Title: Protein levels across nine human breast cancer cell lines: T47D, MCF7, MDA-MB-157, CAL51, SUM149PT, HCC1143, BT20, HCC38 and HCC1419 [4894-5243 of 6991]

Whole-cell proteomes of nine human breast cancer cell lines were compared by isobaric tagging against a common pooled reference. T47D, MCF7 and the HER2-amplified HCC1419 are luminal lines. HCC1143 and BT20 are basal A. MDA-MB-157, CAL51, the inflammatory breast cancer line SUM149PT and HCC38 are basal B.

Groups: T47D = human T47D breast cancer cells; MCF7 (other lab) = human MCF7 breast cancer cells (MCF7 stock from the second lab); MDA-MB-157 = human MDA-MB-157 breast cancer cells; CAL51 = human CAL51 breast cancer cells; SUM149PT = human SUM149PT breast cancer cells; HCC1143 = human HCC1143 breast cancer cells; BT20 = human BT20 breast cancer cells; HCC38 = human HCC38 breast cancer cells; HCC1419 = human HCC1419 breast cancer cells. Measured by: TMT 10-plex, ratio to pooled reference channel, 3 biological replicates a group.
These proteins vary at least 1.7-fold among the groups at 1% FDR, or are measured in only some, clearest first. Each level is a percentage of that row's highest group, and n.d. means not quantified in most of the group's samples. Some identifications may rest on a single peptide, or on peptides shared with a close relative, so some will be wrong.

gene,protein name,T47D,MCF7 (other lab),MDA-MB-157,CAL51,SUM149PT,HCC1143,BT20,HCC38,HCC1419
ZBTB40,Zinc finger and BTB domain-containing protein 40,100,59,71,55,58,54,55,56,54
CAPN1,Calpain-1 catalytic subunit,74,90,55,55,62,80,100,83,63
MT-ND3,NADH-ubiquinone oxidoreductase chain 3,61,48,55,56,57,48,42,39,100
BORCS6,BLOC-1-related complex subunit 6,93,94,84,72,83,83,71,51,100
PPP6R1,Serine/threonine-protein phosphatase 6 regulatory subunit 1,52,65,100,66,66,78,93,58,78
POLR1G,DNA-directed RNA polymerase I subunit RPA34,63,75,49,88,65,100,84,94,53
TBKBP1,TANK-binding kinase 1-binding protein 1,76,100,47,88,35,46,42,45,48
YY1,Transcriptional repressor protein YY1,59,100,52,89,65,67,61,65,48
MRS2,"Magnesium transporter MRS2 homolog, mitochondrial",64,61,43,86,100,43,64,80,77
GGT6,Glutathione hydrolase 6,100,20,24,17,19,24,42,24,21
FLYWCH2,FLYWCH family member 2,81,100,78,68,62,61,47,59,76
AJUBA,LIM domain-containing protein ajuba,64,63,100,99,70,75,73,74,48
ADD1,Alpha-adducin,60,53,100,83,89,76,60,85,52
ZDHHC5,Palmitoyltransferase ZDHHC5,95,53,70,59,100,76,83,94,64
DCTN1,Dynactin subunit 1,75,70,93,53,61,100,65,69,70
STK38L,Serine/threonine-protein kinase 38-like,66,50,45,60,79,62,74,70,100
INPP5J,"Phosphatidylinositol 4,5-bisphosphate 5-phosphatase A",100,56,48,38,33,54,39,43,67
SPECC1,Cytospin-B,62,65,78,78,54,83,100,63,92
DIP2B,Disco-interacting protein 2 homolog B,70,76,62,60,52,72,80,69,100
PKP4,Plakophilin-4,90,81,54,85,68,78,89,57,100
ACAD11,Acyl-CoA dehydrogenase family member 11,100,68,71,67,47,52,49,83,77
PHC1,Polyhomeotic-like protein 1,35,43,48,100,38,70,63,55,51
BBS2,BBSome complex member BBS2,96,46,100,51,50,70,36,75,74
PRMT1,Protein arginine N-methyltransferase 1,55,100,54,97,83,76,99,95,63
NEIL2,Endonuclease 8-like 2,63,72,41,100,57,60,40,77,47
DTD1,D-aminoacyl-tRNA deacylase 1,67,80,61,68,100,81,58,81,49
PELI1,E3 ubiquitin-protein ligase pellino homolog 1,41,41,66,100,48,71,54,44,37
CMC2,COX assembly mitochondrial protein 2 homolog,65,100,42,64,97,49,68,48,51
PKN1,Serine/threonine-protein kinase N1,63,85,100,60,72,55,56,62,91
CLDN12,Claudin-12,54,42,41,43,100,54,42,44,54
ERGIC3,Endoplasmic reticulum-Golgi intermediate compartment protein 3,99,66,53,61,63,59,72,77,100
NOP14,Nucleolar protein 14,55,64,56,100,67,56,70,64,53
TMEM126B,"Complex I assembly factor TMEM126B, mitochondrial",100,58,40,46,66,41,50,49,58
EIF6,Eukaryotic translation initiation factor 6,94,53,75,69,80,91,100,85,83
SOD1,Superoxide dismutase [Cu-Zn],73,64,98,55,61,57,81,79,100
ZMYND11,Zinc finger MYND domain-containing protein 11,79,93,96,83,73,100,53,80,61
SRPK2,SRSF protein kinase 2,59,95,100,72,69,57,60,53,70
TYW5,tRNA wybutosine-synthesizing protein 5,53,74,61,55,78,65,100,78,76
ADAM17,Disintegrin and metalloproteinase domain-containing protein 17,72,59,75,64,100,72,88,62,54
RFFL,E3 ubiquitin-protein ligase rififylin,50,41,50,41,47,59,44,100,59
ERLIN1,Erlin-1,83,55,56,100,50,82,73,73,51
LTV1,Protein LTV1 homolog,56,56,67,100,64,59,62,86,51
USP54,Ubiquitin carboxyl-terminal hydrolase 54,100,55,51,56,58,74,60,61,86
PKM,Pyruvate kinase PKM,61,91,81,55,87,82,97,100,63
IQSEC1,IQ motif and SEC7 domain-containing protein 1,55,63,100,64,53,57,60,61,98
TBC1D23,TBC1 domain family member 23,77,79,65,54,74,73,100,54,97
PARP2,Poly [ADP-ribose] polymerase 2,52,84,73,100,78,77,66,63,55
NCOA1,Nuclear receptor coactivator 1,61,43,100,63,56,50,67,48,87
RASSF1,Ras association domain-containing protein 1,62,45,60,95,77,84,76,69,100
SIRT3,"NAD-dependent protein deacetylase sirtuin-3, mitochondrial",72,67,96,65,45,56,66,52,100
UFC1,Ubiquitin-fold modifier-conjugating enzyme 1,81,58,63,59,53,66,64,100,75
RBM7,RNA-binding protein 7,57,42,57,71,100,65,88,66,53
KLHL21,Kelch-like protein 21,45,41,50,100,52,68,40,83,46
RANBP3,Ran-binding protein 3,68,52,76,85,94,68,83,64,100
RARG,Retinoic acid receptor gamma,69,100,50,39,51,58,93,59,63
RABGGTA,Geranylgeranyl transferase type-2 subunit alpha,54,88,65,61,100,80,85,59,80
PHF3,PHD finger protein 3,63,66,58,82,100,58,53,61,62
CRY2,Cryptochrome-2,84,100,52,65,51,42,44,44,91
MTO1,"5-taurinomethyluridine-[tRNA] synthase subunit MTO1, mitochondrial",60,84,70,87,54,60,69,88,100
WBP1L,WW domain binding protein 1-like,100,66,85,45,48,67,41,46,54
PPM1B,Protein phosphatase 1B,50,69,69,100,65,62,69,56,64
UBXN2A,UBX domain-containing protein 2A,50,69,85,75,58,62,100,67,93
TMEM186,Transmembrane protein 186,100,50,47,40,44,34,44,40,55
GOLGA5,Golgin subfamily A member 5,73,87,84,54,57,69,67,74,100
MAML1,Mastermind-like protein 1,62,96,92,100,97,87,81,66,55
TRAPPC9,Trafficking protein particle complex subunit 9,83,100,70,63,67,93,69,54,94
GALNT11,Polypeptide N-acetylgalactosaminyltransferase 11,100,69,59,65,40,62,64,46,82
ATRN,Attractin,80,54,57,67,62,55,59,100,59
ITSN2,Intersectin-2,55,64,59,54,64,63,86,61,100
EPHA3,Ephrin type-A receptor 3,25,28,100,17,26,22,18,20,23
VPS54,Vacuolar protein sorting-associated protein 54,46,47,70,100,55,67,59,54,73
STX3,Syntaxin-3,76,69,51,100,68,58,55,63,46
TMEM106B,Transmembrane protein 106B,51,64,80,76,58,56,67,83,100
USP37,Ubiquitin carboxyl-terminal hydrolase 37,43,64,58,100,63,61,58,73,44
INHBB,Inhibin beta B chain,50,33,26,28,35,100,89,29,37
ATF1,Cyclic AMP-dependent transcription factor ATF-1,99,94,70,100,83,78,89,66,48
PON2,Serum paraoxonase/arylesterase 2,60,44,97,100,79,67,60,76,56
CHCHD5,Coiled-coil-helix-coiled-coil-helix domain-containing protein 5,72,100,59,42,46,66,46,65,72
KDM6A,Lysine-specific demethylase 6A,80,81,74,100,67,50,52,48,68
DYNC1I2,Cytoplasmic dynein 1 intermediate chain 2,72,71,100,54,74,95,96,89,79
PPP5C,Serine/threonine-protein phosphatase 5,71,77,57,82,55,88,86,94,100
SEMA3C,Semaphorin-3C,91,100,83,78,40,56,46,59,57
XPR1,Solute carrier family 53 member 1,55,59,50,100,58,58,78,71,70
ZNF395,Zinc finger protein 395,100,75,45,55,62,57,37,54,81
ATOX1,Copper transport protein ATOX1,74,75,100,53,79,86,76,62,61
TMEM67,Meckelin,99,58,92,54,40,81,37,100,74
XAF1,XIAP-associated factor 1,18,19,100,22,56,35,32,32,24
PXN,Paxillin,62,64,78,53,63,86,100,85,72
TRIM36,E3 ubiquitin-protein ligase TRIM36,85,63,65,38,100,40,65,37,55
PLAGL2,Zinc finger protein PLAGL2,45,46,49,100,56,65,48,35,52
MTHFD1,"C-1-tetrahydrofolate synthase, cytoplasmic",89,100,60,86,55,83,83,83,60
DCTN2,Dynactin subunit 2,91,74,95,54,64,100,67,75,71
SUPT5H,Transcription elongation factor SPT5,61,76,53,84,76,100,85,75,60
BLTP1,Bridge-like lipid transfer protein family member 1,69,53,60,57,58,62,56,58,100
KIF5A,Kinesin heavy chain isoform 5A,51,30,100,34,56,83,38,54,31
NCKIPSD,NCK-interacting protein with SH3 domain,72,74,50,71,62,71,100,93,87
YTHDC2,3'-5' RNA helicase YTHDC2,100,61,74,87,73,54,61,69,82
METTL13,eEF1A lysine and N-terminal methyltransferase,100,84,62,60,64,53,80,62,72
HNRNPH2,heterogeneous nuclear ribonucleoprotein H2 (H'),64,87,57,66,54,62,59,66,100
AVEN,Cell death regulator Aven,63,52,77,100,87,48,76,52,51
FUT11,GDP-fucose protein O-fucosyltransferase 4,53,61,97,100,46,53,40,58,38
UBE3C,Ubiquitin-protein ligase E3C,54,66,53,58,68,73,100,56,66
STX5,Syntaxin-5,90,65,71,53,67,73,69,84,100
HNRNPLL,Heterogeneous nuclear ribonucleoprotein L-like,53,80,76,100,72,68,70,59,68
EXOSC4,Exosome complex component RRP41,90,74,68,100,88,68,71,80,53
PET117,"Protein PET117 homolog, mitochondrial",76,100,39,61,68,47,43,35,46
TBC1D5,TBC1 domain family member 5,100,72,64,74,82,78,53,63,59
UBE4A,ubiquitination factor E4A,100,88,56,52,66,61,81,75,66
NDFIP1,NEDD4 family-interacting protein 1,44,59,54,67,100,50,48,49,69
ACBD3,Golgi resident protein GCP60,87,62,90,53,81,66,57,82,100
ASB7,Ankyrin repeat and SOCS box protein 7,64,88,56,49,69,75,58,74,100
YKT6,Synaptobrevin homolog YKT6,79,63,100,55,56,75,84,56,75
IPO9,Importin-9,86,54,77,70,64,59,100,74,61
CCDC9,Coiled-coil domain-containing protein 9,68,83,52,74,69,99,87,84,100
VAC14,Protein VAC14 homolog,72,65,63,53,71,52,100,60,58
EEF1A1,Elongation factor 1-alpha 1,57,54,85,71,75,60,65,100,62
BUB1,Mitotic checkpoint serine/threonine-protein kinase BUB1,52,56,78,85,79,66,91,100,53
NFYB,Nuclear transcription factor Y subunit beta,68,78,56,78,60,60,68,100,47
AGFG1,Arf-GAP domain and FG repeat-containing protein 1,54,64,70,66,73,83,100,93,68
STXBP3,Syntaxin-binding protein 3,57,86,70,55,66,69,100,89,81
ZWILCH,Protein zwilch homolog,80,69,55,85,74,93,79,100,55
ARF5,ADP-ribosylation factor 5,54,100,96,70,77,86,95,73,93
CUEDC1,CUE domain-containing protein 1,88,79,96,53,43,50,35,52,100
MID1IP1,Mid1-interacting protein 1,100,72,63,91,96,62,41,52,100
TMED1,Transmembrane emp24 domain-containing protein 1,60,77,59,58,51,50,72,54,100
TMED8,Protein TMED8,74,100,92,64,51,55,53,62,80
C1orf174,UPF0688 protein C1orf174,50,59,55,100,58,62,56,43,50
SLC35B3,Adenosine 3'-phospho 5'-phosphosulfate transporter 2,43,56,51,76,55,48,62,67,100
TMEM59,Transmembrane protein 59,65,58,71,42,87,48,45,46,100
MAK16,Protein MAK16 homolog,93,70,97,99,70,62,58,100,57
DMWD,Dystrophia myotonica WD repeat-containing protein,38,49,37,55,54,85,54,64,100
NELFCD,Negative elongation factor C/D,83,88,50,71,71,49,100,62,79
MARCHF5,E3 ubiquitin-protein ligase MARCHF5,73,83,100,84,78,68,64,44,100
FLOT2,Flotillin-2,57,65,54,54,56,58,62,67,100
PIK3C2B,Phosphatidylinositol 4-phosphate 3-kinase C2 domain-containing subunit beta,89,93,63,54,69,47,89,48,100
MSANTD3,Myb/SANT-like DNA-binding domain-containing protein 3,48,51,73,53,86,63,100,70,44
CBX8,Chromobox protein homolog 8,100,84,99,78,53,68,73,67,86
GRK5,G protein-coupled receptor kinase 5,34,30,100,34,39,61,35,33,55
DCTN3,Dynactin subunit 3,90,76,99,55,61,100,69,74,67
PRMT3,Protein arginine N-methyltransferase 3,100,70,71,91,65,53,95,87,56
PHRF1,PHD and RING finger domain-containing protein 1,51,68,65,83,82,78,100,64,86
LCMT1,Leucine carboxyl methyltransferase 1,94,74,64,52,65,57,71,76,100
IL33,Interleukin-33,20,22,24,24,100,24,29,24,25
TMED5,Transmembrane emp24 domain-containing protein 5,65,56,87,88,63,72,87,95,100
QRSL1,"Glutamyl-tRNA(Gln) amidotransferase subunit A, mitochondrial",70,64,56,90,57,63,100,79,85
SCRIB,scribbled planar cell polarity protein,93,100,87,71,66,99,72,55,68
TBC1D15,TBC1 domain family member 15,100,57,60,77,56,95,65,69,90
DDX49,Probable ATP-dependent RNA helicase DDX49,54,86,77,100,87,67,90,67,60
AGO3,Protein argonaute-3,51,54,100,52,79,72,65,71,58
KRI1,Protein KRI1 homolog,67,95,95,100,66,56,66,68,63
TCIRG1,V-type proton ATPase 116 kDa subunit a 3,99,84,97,48,97,77,100,58,53
SGCE,Epsilon-sarcoglycan,48,36,100,92,58,59,66,75,54
PIH1D1,PIH1 domain-containing protein 1,91,91,83,100,84,84,95,49,75
MSRB2,"Methionine-R-sulfoxide reductase B2, mitochondrial",57,100,79,52,55,60,52,64,50
PSMD10,26S proteasome non-ATPase regulatory subunit 10,63,74,68,60,59,48,100,70,77
ERF,ETS domain-containing transcription factor ERF,61,82,54,90,66,100,69,71,51
TRMT12,tRNA wybutosine-synthesizing protein 2 homolog,46,87,59,54,63,57,55,100,91
RNF19B,E3 ubiquitin-protein ligase RNF19B,34,33,40,44,100,38,41,42,33
PIP4K2B,"phosphatidylinositol-5-phosphate 4-kinase, type II, beta",100,45,74,64,49,48,56,60,63
FOXRED1,FAD-dependent oxidoreductase domain-containing protein 1,100,57,65,74,68,51,83,48,47
SACM1L,Phosphatidylinositol-3-phosphatase SAC1,72,55,56,76,64,80,88,67,100
ZFP64,Zinc finger protein 64,45,57,64,49,70,49,82,48,100
TRIM21,E3 ubiquitin-protein ligase TRIM21,51,50,59,44,61,57,100,71,50
NDUFA12,NADH dehydrogenase [ubiquinone] 1 alpha subcomplex subunit 12,70,75,72,74,71,61,48,55,100
DAXX,Death domain-associated protein 6,64,60,66,56,100,75,79,68,51
NDUFA11,NADH dehydrogenase [ubiquinone] 1 alpha subcomplex subunit 11,42,51,69,92,61,60,51,47,100
ZNF830,Zinc finger protein 830,100,57,55,61,55,72,50,70,51
IST1,IST1 homolog,60,78,56,57,68,54,100,64,69
ITPK1,Inositol-tetrakisphosphate 1-kinase,92,100,55,97,52,57,54,46,71
TRAF3,TNF receptor-associated factor 3,56,52,100,65,83,79,64,74,49
EHD4,EH domain-containing protein 4,89,54,77,84,76,100,79,75,62
NOB1,RNA-binding protein NOB1,56,61,58,97,100,64,97,74,55
RAVER2,Ribonucleoprotein PTB-binding 2,60,53,57,81,62,67,58,46,100
DVL1,Segment polarity protein dishevelled homolog DVL-1,40,44,100,64,70,61,47,53,54
ASB9,Ankyrin repeat and SOCS box protein 9,47,58,76,89,100,61,61,61,48
SESTD1,SEC14 domain and spectrin repeat-containing protein 1,38,66,72,88,100,80,63,57,47
IFT172,Intraflagellar transport protein 172 homolog,100,65,81,91,53,63,64,61,71
ABI2,Abl interactor 2,56,75,100,98,59,53,62,62,56
TDRD3,Tudor domain-containing protein 3,77,71,61,96,100,85,91,55,78
SLC7A6,Y+L amino acid transporter 2,51,42,40,48,66,56,100,43,58
UBR7,Putative E3 ubiquitin-protein ligase UBR7,98,99,88,100,56,73,64,78,63
YES1,Tyrosine-protein kinase Yes,50,51,69,59,100,65,67,80,74
DDI2,Protein DDI1 homolog 2,85,79,56,89,80,55,87,88,100
RNF10,E3 ubiquitin-protein ligase RNF10,85,74,80,85,61,100,51,56,58
UBTD1,Ubiquitin domain-containing protein 1,77,48,92,86,89,100,51,79,69
HAUS8,HAUS augmin-like complex subunit 8,56,59,78,82,100,57,64,64,48
TOP1,DNA topoisomerase 1,60,100,59,72,65,56,83,93,85
VPS11,vacuolar protein sorting 11 homolog (S. cerevisiae),100,67,67,57,55,54,65,55,71
VDAC1,Non-selective voltage-gated ion channel VDAC1,61,83,67,72,74,55,76,100,97
BUD23,18S rRNA (guanine-N(7))-methyltransferase,87,81,63,100,75,64,63,88,55
DYRK2,Dual specificity tyrosine-phosphorylation-regulated kinase 2,26,42,67,55,37,100,46,54,30
POLI,DNA polymerase iota,100,88,61,86,57,60,39,55,63
NADK,NAD kinase,46,72,100,81,51,77,62,81,73
LARGE1,Xylosyl- and glucuronyltransferase LARGE1,44,61,32,29,26,28,31,22,100
ARL2,ADP-ribosylation factor-like protein 2,60,49,100,71,78,83,62,65,49
IL13RA1,Interleukin-13 receptor subunit alpha-1,43,76,59,66,50,74,100,71,71
G3BP2,Ras GTPase-activating protein-binding protein 2,71,63,56,100,89,62,96,89,88
KIF3A,Kinesin-like protein KIF3A,83,62,79,53,61,73,78,100,83
FTSJ1,tRNA (cytidine(32)/guanosine(34)-2'-O)-methyltransferase,59,53,100,75,77,55,70,58,49
LEMD2,LEM domain-containing protein 2,88,67,74,70,88,59,88,50,100
CASKIN2,Caskin-2,73,100,65,94,53,75,76,74,76
RABGAP1L,RAB GTPase activating protein 1-like,76,64,67,100,54,77,98,69,92
RALBP1,RalA-binding protein 1,66,65,54,69,77,89,83,66,100
BCR,Breakpoint cluster region protein,54,62,65,78,72,100,91,70,64
ARFGAP1,ADP-ribosylation factor GTPase-activating protein 1,70,100,98,56,88,62,83,65,70
CWF19L2,CWF19-like protein 2,100,56,62,83,66,70,81,78,55
CNTRL,Centriolin,82,74,54,75,100,71,86,93,68
FRS2,Fibroblast growth factor receptor substrate 2,100,63,55,54,43,69,47,54,70
OGA,Protein O-GlcNAcase,92,100,88,72,79,76,54,66,72
MAP2K7,Dual specificity mitogen-activated protein kinase kinase 7,78,57,76,82,74,61,66,52,100
AKAP9,A-kinase anchor protein 9,56,100,64,55,68,63,57,67,88
DHX37,Probable ATP-dependent RNA helicase DHX37,55,78,73,100,66,65,69,69,53
SUB1,Activated RNA polymerase II transcriptional coactivator p15,71,66,100,52,57,66,77,69,83
HSDL2,Hydroxysteroid dehydrogenase-like protein 2,85,55,56,75,60,66,78,63,100
ZNF428,Zinc finger protein 428,52,91,69,100,54,73,65,51,47
STX16,Syntaxin-16,42,79,65,37,41,42,48,40,100
FNBP1L,Formin-binding protein 1-like,80,54,68,93,69,58,74,96,100
USE1,Vesicle transport protein USE1,72,57,85,61,50,60,62,61,100
FOXM1,Forkhead box protein M1,50,55,41,68,90,63,100,65,47
UCKL1,Uridine-cytidine kinase-like 1,53,70,88,58,77,78,53,62,100
RANGRF,Ran guanine nucleotide release factor,43,38,60,100,59,63,56,51,41
ZNHIT2,Zinc finger HIT domain-containing protein 2,100,63,61,72,69,60,54,76,56
GPX8,Probable glutathione peroxidase 8,66,39,100,79,57,47,49,57,36
DYNC1LI1,Cytoplasmic dynein 1 light intermediate chain 1,77,66,100,57,54,78,65,74,63
DVL2,Segment polarity protein dishevelled homolog DVL-2,49,54,100,89,82,73,63,58,55
BBS7,BBSome complex member BBS7,73,32,100,59,73,55,39,70,62
DAP,Death-associated protein 1,73,67,71,46,50,68,100,65,75
ACAD9,"Complex I assembly factor ACAD9, mitochondrial",92,84,64,63,55,76,84,68,100
LSM14B,Protein LSM14 homolog B,63,95,62,58,100,69,86,53,54
PCNT,Pericentrin,67,65,69,59,67,70,100,53,73
ZBTB21,Zinc finger and BTB domain-containing protein 21,69,55,86,55,80,97,100,62,70
BCAS4,Breast carcinoma-amplified sequence 4,79,48,58,59,37,55,53,50,100
PDPK1,3-phosphoinositide-dependent protein kinase 1,100,85,68,62,63,52,81,81,84
SLFN13,Schlafen family member 13,66,33,34,30,35,78,57,100,40
TRIM14,Tripartite motif-containing protein 14,59,46,98,53,100,76,61,92,55
HCFC2,Host cell factor 2,100,79,78,51,47,57,60,79,67
BAZ2B,Bromodomain adjacent to zinc finger domain protein 2B,47,100,57,62,74,64,59,74,62
TFE3,Transcription factor E3,62,57,100,51,100,47,82,52,68
IPO7,Importin-7,64,54,72,80,65,90,100,71,65
TDP2,Tyrosyl-DNA phosphodiesterase 2,53,65,66,100,70,64,70,63,51
GJB5,Gap junction beta-5 protein,32,23,42,42,100,59,42,48,32
UFD1,Ubiquitin recognition factor in ER-associated degradation protein 1,67,71,91,55,100,64,69,85,83
CMC1,COX assembly mitochondrial protein homolog,100,92,52,61,70,83,55,76,61
BICDL2,BICD family-like cargo adapter 2,81,100,44,49,86,70,56,97,83
TOP3A,DNA topoisomerase 3-alpha,80,73,70,83,65,60,76,54,100
AFG1L,AFG1-like ATPase,70,51,71,61,50,52,66,43,100
CLNS1A,Methylosome subunit pICln,88,77,78,89,100,70,74,88,54
DCTPP1,dCTP pyrophosphatase 1,64,100,48,70,52,72,60,65,60
RNF149,E3 ubiquitin-protein ligase RNF149,38,54,64,60,100,58,65,68,57
TMEM43,Transmembrane protein 43,55,69,100,64,63,86,81,73,58
GIMAP2,GTPase IMAP family member 2,59,16,81,13,100,13,43,78,14
NR2C2,Nuclear receptor subfamily 2 group C member 2,67,67,78,59,92,84,100,66,55
IPO13,Importin-13,82,59,100,52,65,68,61,68,67
GCDH,"Glutaryl-CoA dehydrogenase, mitochondrial",71,89,75,79,77,53,69,67,100
CAPNS1,Calpain small subunit 1,60,62,69,54,67,82,100,82,57
PANX1,Pannexin-1,100,47,77,62,92,66,96,74,43
KMT2C,Histone-lysine N-methyltransferase 2C,68,100,66,96,66,66,73,55,90
SP110,Sp110 nuclear body protein,94,97,87,44,66,57,91,100,81
FXR2,RNA-binding protein FXR2,61,66,85,68,92,76,100,55,85
PPP3CB,Serine/threonine-protein phosphatase 2B catalytic subunit beta isoform,87,100,79,96,62,59,52,45,60
TRAPPC4,Trafficking protein particle complex subunit 4,100,70,67,57,62,70,57,63,53
SPECC1L,Cytospin-A,46,51,63,66,64,100,84,60,73
ARB2A,Cotranscriptional regulator ARB2A,100,80,60,60,66,60,56,47,77
CANX,Calnexin,69,75,100,59,76,94,71,72,55
CHMP2B,Charged multivesicular body protein 2b,83,100,55,51,97,79,63,64,92
UCK2,Uridine-cytidine kinase 2,76,58,68,100,91,87,99,96,53
COQ9,"Ubiquinone biosynthesis protein COQ9, mitochondrial",100,68,52,73,50,49,56,56,77
CLASP1,CLIP-associating protein 1,53,77,79,78,100,80,94,86,72
RABIF,Guanine nucleotide exchange factor MSS4,56,100,71,50,61,51,65,56,55
GPRASP2,G-protein coupled receptor-associated sorting protein 2,95,93,100,86,53,55,50,57,41
IRF3,Interferon regulatory factor 3,59,100,56,59,74,66,78,49,43
ABHD6,Monoacylglycerol lipase ABHD6,60,47,81,67,58,85,78,67,100
RFC4,Replication factor C subunit 4,100,75,70,100,77,71,79,89,54
CDK18,Cyclin-dependent kinase 18,100,86,43,55,84,69,77,71,24
ZNF711,Zinc finger protein 711,71,69,55,69,64,78,30,100,74
HSPE1,"10 kDa heat shock protein, mitochondrial",57,91,83,100,78,56,91,80,73
FILIP1,Filamin-A-interacting protein 1,27,33,100,32,41,41,35,33,37
CHD3,Chromodomain-helicase-DNA-binding protein 3,71,79,64,86,66,73,100,54,70
NOP53,Ribosome biogenesis protein NOP53,71,95,64,100,87,72,70,84,55
PPP1R2,Protein phosphatase inhibitor 2,100,86,68,52,68,79,63,75,73
CARD8,Caspase recruitment domain-containing protein 8,58,84,40,64,44,85,61,83,100
TOP2B,DNA topoisomerase 2-beta,57,100,72,71,53,65,66,61,70
HELZ,Probable helicase with zinc finger domain,76,100,85,61,56,71,59,65,88
DENND1A,DENN domain-containing protein 1A,63,72,60,57,64,70,61,49,100
NCBP2,Nuclear cap-binding protein subunit 2,71,100,91,76,94,63,53,75,54
RCOR3,REST corepressor 3,100,59,65,53,60,57,76,55,66
RPS6KA4,Ribosomal protein S6 kinase alpha-4,83,73,85,62,94,59,80,100,55
SUZ12,Polycomb protein SUZ12,67,59,60,100,78,69,69,81,53
TTC17,Tetratricopeptide repeat protein 17,100,60,75,73,87,58,59,69,56
MYBBP1A,Myb-binding protein 1A,58,73,87,98,100,83,99,68,57
SLC37A4,"solute carrier family 37 (glucose-6-phosphate transporter), member 4",99,100,53,66,49,53,64,48,59
FOCAD,Focadhesin,71,55,82,100,95,61,71,67,64
SCRN3,Secernin-3,86,67,81,54,55,75,87,87,100
TWF1,Twinfilin-1,76,64,59,57,89,56,77,67,100
CEP43,Centrosomal protein 43,75,77,84,100,81,63,88,54,73
PGAP1,GPI inositol-deacylase,56,55,87,100,35,73,98,75,37
PLD2,Phospholipase D2,79,49,80,78,76,100,89,54,73
MMGT1,membrane magnesium transporter 1,53,83,63,55,82,88,100,72,77
PHF8,Histone lysine demethylase PHF8,86,63,71,78,85,55,65,60,100
HIRIP3,HIRA-interacting protein 3,78,100,50,99,53,68,51,70,67
PARP14,Protein mono-ADP-ribosyltransferase PARP14,67,61,84,88,81,54,88,100,59
SETD9,SET domain-containing protein 9,100,72,53,90,63,50,52,45,60
TBCD,Tubulin-specific chaperone D,65,56,98,58,71,100,60,71,57
ABCF2,ATP-binding cassette sub-family F member 2,61,64,65,81,69,72,100,67,54
ARHGEF28,Rho guanine nucleotide exchange factor 28,48,52,58,59,61,100,74,63,46
TM9SF2,Transmembrane 9 superfamily member 2,94,65,76,67,55,61,65,75,100
GALK2,N-acetylgalactosamine kinase,90,91,71,53,100,81,89,75,98
CARD10,Caspase recruitment domain-containing protein 10,48,53,100,53,81,88,81,72,62
CUTC,Copper homeostasis protein cutC homolog,94,69,62,78,56,100,45,66,55
DRG2,Developmentally-regulated GTP-binding protein 2,78,73,88,53,57,63,100,62,91
AP5Z1,AP-5 complex subunit zeta-1,83,72,66,51,55,49,71,47,100
TMEM230,Transmembrane protein 230,78,64,81,48,67,73,100,100,62
TUBD1,Tubulin delta chain,54,100,58,74,47,51,50,45,43
CENATAC,Centrosomal AT-AC splicing factor,71,47,54,100,41,64,46,58,48
SEL1L3,Protein sel-1 homolog 3,40,51,65,55,60,66,88,100,36
DEGS2,Sphingolipid delta(4)-desaturase/C4-monooxygenase DES2,100,68,24,21,13,19,18,14,36
SARS2,"Serine--tRNA ligase, mitochondrial",61,66,100,74,49,64,75,61,86
USP47,Ubiquitin carboxyl-terminal hydrolase 47,72,60,69,81,54,76,100,64,75
KLHL25,Kelch-like protein 25,84,100,53,65,54,54,52,48,73
R3HDM2,R3H domain-containing protein 2,100,65,54,90,56,87,40,60,74
PRKCI,Protein kinase C iota type,100,77,53,71,68,71,78,89,73
EEF1B2,Elongation factor 1-beta,57,81,100,76,94,94,97,97,58
RIOX2,Ribosomal oxygenase 2,77,52,82,88,84,72,100,64,53
CPAP,Centrosomal P4.1-associated protein,50,65,65,94,73,77,89,100,50
C6orf62,Uncharacterized protein C6orf62,100,51,67,36,57,80,62,69,48
GEN1,Flap endonuclease GEN homolog 1,71,97,89,100,94,88,85,51,71
LIG3,DNA ligase 3,100,60,61,83,56,83,64,81,91
GLYR1,Cytokine-like nuclear factor N-PAC,77,84,73,100,54,65,64,75,82
PLCXD3,PI-PLC X domain-containing protein 3,42,100,53,46,79,41,79,52,49
MFSD9,Major facilitator superfamily domain-containing protein 9,41,72,49,68,64,94,80,87,100
MYCBP2,E3 ubiquitin-protein ligase MYCBP2,100,60,69,84,63,77,68,56,100
LYRM2,LYR motif-containing protein 2,93,88,75,100,57,45,63,58,99
GGT7,Glutathione hydrolase 7,91,56,100,62,50,90,59,81,62
FAM76B,Protein FAM76B,84,74,60,94,81,100,76,66,48
IFT43,Intraflagellar transport protein 43 homolog,100,62,89,75,42,59,56,63,93
SENP8,Sentrin-specific protease 8,100,88,67,61,47,61,39,48,80
WASH4P,WAS protein family homolog 4 pseudogene,80,69,86,57,56,81,51,100,79
AK1,Adenylate kinase isoenzyme 1,85,56,62,63,84,100,59,80,62
HLA-E,"HLA class I histocompatibility antigen, alpha chain E",75,62,99,58,97,70,100,72,43
MAPK8,Mitogen-activated protein kinase 8,60,58,67,61,72,83,70,100,53
PDCD2L,Programmed cell death protein 2-like,56,70,100,66,76,66,97,79,50
HPS4,BLOC-3 complex member HPS4,87,59,70,67,73,100,63,65,48
NPM3,Nucleoplasmin-3,96,60,83,100,65,62,45,60,46
NELFB,Negative elongation factor B,84,84,56,79,71,56,100,63,76
PPAT,Amidophosphoribosyltransferase,73,79,64,79,50,100,75,87,74
ACTN3,Alpha-actinin-3,36,45,53,47,51,100,88,64,43
OCRL,Inositol polyphosphate 5-phosphatase OCRL,54,67,78,59,67,62,100,79,76
ARPP19,cAMP-regulated phosphoprotein 19,67,100,59,78,63,61,59,49,69
OTULIN,Ubiquitin thioesterase otulin,54,66,74,56,56,73,100,82,76
CCSER1,Serine-rich coiled-coil domain-containing protein 1,80,62,32,42,44,52,37,38,100